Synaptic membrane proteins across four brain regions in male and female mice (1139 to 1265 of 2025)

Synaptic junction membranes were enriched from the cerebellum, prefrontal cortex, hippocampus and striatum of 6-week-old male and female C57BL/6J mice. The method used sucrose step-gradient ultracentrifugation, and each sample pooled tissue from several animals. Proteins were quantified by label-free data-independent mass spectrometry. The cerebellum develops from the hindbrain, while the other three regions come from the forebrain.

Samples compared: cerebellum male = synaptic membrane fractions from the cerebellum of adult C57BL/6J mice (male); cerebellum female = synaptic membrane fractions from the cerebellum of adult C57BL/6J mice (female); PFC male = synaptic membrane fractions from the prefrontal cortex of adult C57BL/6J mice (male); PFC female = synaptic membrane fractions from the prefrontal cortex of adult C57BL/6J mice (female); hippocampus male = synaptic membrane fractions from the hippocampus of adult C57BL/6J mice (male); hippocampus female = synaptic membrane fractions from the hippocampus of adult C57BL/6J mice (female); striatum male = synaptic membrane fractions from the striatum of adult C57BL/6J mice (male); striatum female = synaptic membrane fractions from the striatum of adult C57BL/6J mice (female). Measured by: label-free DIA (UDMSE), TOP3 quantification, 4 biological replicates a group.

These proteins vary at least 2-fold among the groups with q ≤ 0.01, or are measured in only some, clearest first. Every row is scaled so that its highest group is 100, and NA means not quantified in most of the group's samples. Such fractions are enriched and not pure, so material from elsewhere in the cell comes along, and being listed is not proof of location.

symbol	protein_name	cerebellum male	cerebellum female	PFC male	PFC female	hippocampus male	hippocampus female	striatum male	striatum female
Cep290	Centrosomal protein of 290 kDa	42	50	85	86	69	59	100	88
Manf	Mesencephalic astrocyte-derived neurotrophic factor	100	75	28	22	27	26	70	69
Oxsr1	Serine/threonine-protein kinase OSR1	92	100	32	37	NA	36	42	38
Hprt1	Hypoxanthine-guanine phosphoribosyltransferase	62	49	49	46	44	38	100	88
Strip1	Striatin-interacting protein 1	51	49	72	57	100	97	36	31
Mrrf	Ribosome-recycling factor, mitochondrial	7	7	59	100	NA	NA	60	61
Thnsl1	Threonine synthase-like 1	37	40	92	100	71	65	95	96
Csnk2a1	Casein kinase II subunit alpha	70	58	45	46	40	31	100	94
Dync1i1	Cytoplasmic dynein 1 intermediate chain 1	91	100	67	69	63	42	35	27
Ppp2r5a	Serine/threonine-protein phosphatase 2A 56 kDa regulatory subunit alpha isoform	40	33	100	75	33	19	56	59
Npepps	Puromycin-sensitive aminopeptidase	59	60	35	41	38	32	100	100
Zzef1	Zinc finger ZZ-type and EF-hand domain-containing protein 1	40	48	89	100	53	50	71	80
Snrpd1	Small nuclear ribonucleoprotein Sm D1	80	100	44	59	27	25	64	78
Nucb1	Nucleobindin-1	67	75	59	65	90	100	38	36
Gpm6a	Neuronal membrane glycoprotein M6-a	72	66	71	74	94	100	48	41
Fam171a2	Protein FAM171A2	46	53	85	82	92	100	53	50
Cyrib	CYFIP-related Rac1 interactor B	100	73	40	40	52	59	37	36
Sf3b3	Splicing factor 3B subunit 3	81	100	41	42	28	36	67	89
Cdk5	Cyclin-dependent kinase 5	52	47	56	63	62	56	100	95
Ube2j1	Ubiquitin-conjugating enzyme E2 J1	32	40	68	85	81	100	59	70
Diras2	GTP-binding protein Di-Ras2	96	100	77	74	43	45	95	85
Alg2	Alpha-1,3/1,6-mannosyltransferase ALG2	50	48	88	83	87	82	100	99
Rpl18a	Large ribosomal subunit protein eL20	82	100	43	40	37	35	63	62
Rtn3	Reticulon-3	43	41	71	67	93	100	51	52
Rps15	Small ribosomal subunit protein uS19	27	29	32	33	NA	NA	100	98
Prdx1	Peroxiredoxin-1	100	92	45	41	37	37	94	92
Gabarapl2	Gamma-aminobutyric acid receptor-associated protein-like 2	46	69	29	31	28	34	97	100
Chordc1	Cysteine and histidine-rich domain-containing protein 1	81	100	40	43	42	39	57	55
Lasp1	LIM and SH3 domain protein 1	94	100	71	73	80	83	47	41
Kcnj16	Inward rectifier potassium channel 16	100	80	36	50	36	43	73	73
E0CYV9	Uncharacterized protein C4orf54 homolog	77	100	79	82	31	21	NA	NA
Begain	Brain-enriched guanylate kinase-associated protein	23	10	80	85	95	100	23	68
Mrpl44	Large ribosomal subunit protein mL44	59	64	76	73	29	NA	95	100
Cntn4	Contactin-4	28	31	65	72	76	100	60	65
Sarnp	SAP domain-containing ribonucleoprotein	76	100	35	36	45	42	34	34
Celsr1	Cadherin EGF LAG seven-pass G-type receptor 1	33	35	34	49	54	60	100	72
Vamp7	Vesicle-associated membrane protein 7	41	42	75	67	100	97	77	71
Cnksr2	Connector enhancer of kinase suppressor of ras 2	43	43	72	73	91	100	47	45
Kbtbd11	Kelch repeat and BTB domain-containing protein 11	93	100	40	45	68	64	79	75
Marcksl1	MARCKS-related protein	100	67	34	41	52	48	33	30
Egfr	Epidermal growth factor receptor	76	82	58	42	83	100	29	34
Hacd3	Very-long-chain (3R)-3-hydroxyacyl-CoA dehydratase 3	87	76	73	74	51	35	96	100
Hsd17b10	3-hydroxyacyl-CoA dehydrogenase type-2	45	48	49	52	42	37	100	98
Atp1b2	Sodium/potassium-transporting ATPase subunit beta-2	100	94	42	47	53	54	62	56
Ubap2l	Ubiquitin-associated protein 2-like	59	73	76	75	100	95	37	38
Copb1	Coatomer subunit beta	86	100	40	35	47	46	43	44
Ssb	Lupus La protein homolog	72	66	32	37	22	19	94	100
Phgdh	D-3-phosphoglycerate dehydrogenase	91	100	41	51	62	65	69	62
Prr7	Proline-rich protein 7	NA	NA	82	100	33	14	58	68
Usp34	Ubiquitin carboxyl-terminal hydrolase 34	34	33	100	42	44	31	90	92
Nin	Ninein	41	42	59	48	62	62	96	100
Slc25a10	Mitochondrial dicarboxylate carrier	31	36	67	51	39	31	93	100
Lama3	Laminin subunit alpha-3	52	58	36	59	87	100	30	41
Zgrf1	5'-3' DNA helicase ZGRF1	19	40	51	32	100	93	NA	NA
Slk	STE20-like serine/threonine-protein kinase	89	100	51	55	38	38	62	56
Bcr	Breakpoint cluster region protein	40	42	72	69	80	84	100	95
Rmdn3	Regulator of microtubule dynamics protein 3	94	100	61	57	50	51	41	50
Slc25a12	Electrogenic aspartate/glutamate antiporter SLC25A12, mitochondrial	46	47	82	81	61	59	94	100
Sort1	Sortilin	29	32	50	65	58	100	34	42
Trpm6	Transient receptor potential cation channel subfamily M member 6	42	46	100	86	47	44	19	29
Mctp1	Multiple C2 and transmembrane domain-containing protein 1	32	47	100	78	50	55	20	21
Plpp3	Phospholipid phosphatase 3	96	93	53	46	75	72	100	97
Tpt1	Translationally-controlled tumor protein	88	100	57	63	64	72	22	30
Pak1	Serine/threonine-protein kinase PAK 1	100	95	46	59	34	33	66	64
Rpl31	Large ribosomal subunit protein eL31	75	93	91	100	78	67	40	33
Guf1	Translation factor Guf1, mitochondrial	47	58	100	89	47	43	72	71
Ncald	Neurocalcin-delta	54	45	89	83	100	100	52	38
Spen	Msx2-interacting protein	36	30	76	66	39	43	100	86
Ywhag	14-3-3 protein gamma	100	92	71	77	76	72	45	44
Dstn	Destrin	100	80	34	21	17	25	46	32
Tanc1	Protein TANC1	100	87	34	44	40	51	48	47
Srsf7	Serine/arginine-rich splicing factor 7	69	100	35	49	14	16	NA	20
Rbm14	RNA-binding protein 14	71	100	NA	NA	16	30	62	NA
Ppa1	Inorganic pyrophosphatase	100	80	72	71	74	73	42	40
Lrp1	Prolow-density lipoprotein receptor-related protein 1	100	98	68	66	67	72	51	45
Cct6a	T-complex protein 1 subunit zeta	82	100	49	52	57	60	41	45
Anxa2	Annexin A2	66	96	100	49	25	23	65	53
Slc30a3	Probable proton-coupled zinc antiporter SLC30A3	NA	NA	21	25	15	15	100	95
Bckdhb	2-oxoisovalerate dehydrogenase subunit beta, mitochondrial	78	100	86	78	60	33	80	79
Kif1a	Kinesin-like protein KIF1A	67	63	46	36	100	75	29	32
Pcmt1	Protein-L-isoaspartate(D-aspartate) O-methyltransferase	59	71	45	28	37	33	100	94
Pebp1	Phosphatidylethanolamine-binding protein 1	100	73	61	73	50	45	41	38
Rictor	Rapamycin-insensitive companion of mTOR	39	32	100	69	47	60	75	71
Ruvbl1	RuvB-like 1	80	100	38	35	36	45	44	43
Golph3	Golgi phosphoprotein 3	53	70	36	35	36	41	100	92
Twf2	Twinfilin-2	36	40	78	64	62	61	100	80
Pnpt1	Polyribonucleotide nucleotidyltransferase 1, mitochondrial	31	43	100	81	97	91	NA	61
Armc6	Armadillo repeat-containing protein 6	41	33	61	56	100	91	74	68
Ncor2	Nuclear receptor corepressor 2	100	97	28	32	37	33	48	52
Nsd1	Histone-lysine N-methyltransferase, H3 lysine-36 specific	26	17	46	49	63	100	32	36
Ppa2	Inorganic pyrophosphatase 2, mitochondrial	84	93	98	100	81	75	39	37
Eps8l2	Epidermal growth factor receptor kinase substrate 8-like protein 2	24	24	100	NA	86	62	NA	NA
Rab3gap2	Rab3 GTPase-activating protein non-catalytic subunit	48	43	59	49	53	56	98	100
Fsd1	Fibronectin type III and SPRY domain-containing protein 1	60	67	82	100	38	26	86	72
Atp6v1g1	V-type proton ATPase subunit G 1	89	100	43	53	47	36	31	27
H1-2	Histone H1.2	100	100	17	28	38	41	81	67
Enpp6	Glycerophosphocholine cholinephosphodiesterase ENPP6	100	85	35	36	48	41	85	84
Timm44	Mitochondrial import inner membrane translocase subunit TIM44	49	49	84	74	100	93	88	77
Macroh2a1	Core histone macro-H2A.1	78	100	9	13	23	22	29	19
Lgi2	Leucine-rich repeat LGI family member 2	100	65	NA	35	23	NA	61	70
Matr3	Matrin-3	77	100	31	32	29	27	30	43
Qrsl1	Glutamyl-tRNA(Gln) amidotransferase subunit A, mitochondrial	16	24	56	50	100	63	25	28
Asic1	Acid-sensing ion channel 1	32	38	95	67	78	87	100	95
Actr1a	Alpha-centractin	91	77	55	46	45	36	98	100
Sf3b1	Splicing factor 3B subunit 1	52	100	28	48	19	NA	25	25
Cd38	ADP-ribosyl cyclase/cyclic ADP-ribose hydrolase 1	100	91	44	37	83	97	42	57
Endog	Endonuclease G, mitochondrial	69	63	47	39	41	37	100	97
Lamb2	Laminin subunit beta-2	77	100	36	39	27	28	44	44
Mif	Macrophage migration inhibitory factor	35	35	71	61	31	22	100	88
Dlg2	Disks large homolog 2	50	48	93	89	82	100	72	71
Btbd17	BTB/POZ domain-containing protein 17	94	100	39	45	39	44	54	63
Gpr37l1	G-protein coupled receptor 37-like 1	100	97	45	40	60	63	35	32
Rab22a	Ras-related protein Rab-22A	40	26	35	31	37	NA	100	99
Hnrnpd	Heterogeneous nuclear ribonucleoprotein D0	66	68	79	77	49	39	89	100
Hnrnpa2b1	Heterogeneous nuclear ribonucleoproteins A2/B1	78	99	37	39	37	37	78	100
Cmpk1	UMP-CMP kinase	100	84	74	73	45	52	46	37
Pdp1	[Pyruvate dehydrogenase [acetyl-transferring]]-phosphatase 1, mitochondrial	47	46	93	100	85	71	23	47
Nf1	Neurofibromin	76	89	42	40	100	94	62	55
Gpc6	Glypican-6	98	100	42	43	40	43	30	46
Mrps25	Small ribosomal subunit protein mS25	29	23	NA	NA	NA	NA	81	100
Cyp2s1	Cytochrome P450 2S1	46	53	32	32	NA	NA	100	88
Pkp4	Plakophilin-4	41	44	66	66	98	100	41	43
H3c1	Histone H3.1	100	75	27	21	99	94	44	34
Gstz1	Maleylacetoacetate isomerase	58	49	60	65	40	40	100	95
Ap3m1	AP-3 complex subunit mu-1	46	29	NA	32	NA	NA	96	100
Sugp2	SURP and G-patch domain-containing protein 2	81	100	45	37	26	30	NA	31
Acad8	Isobutyryl-CoA dehydrogenase, mitochondrial	90	77	80	91	49	40	100	100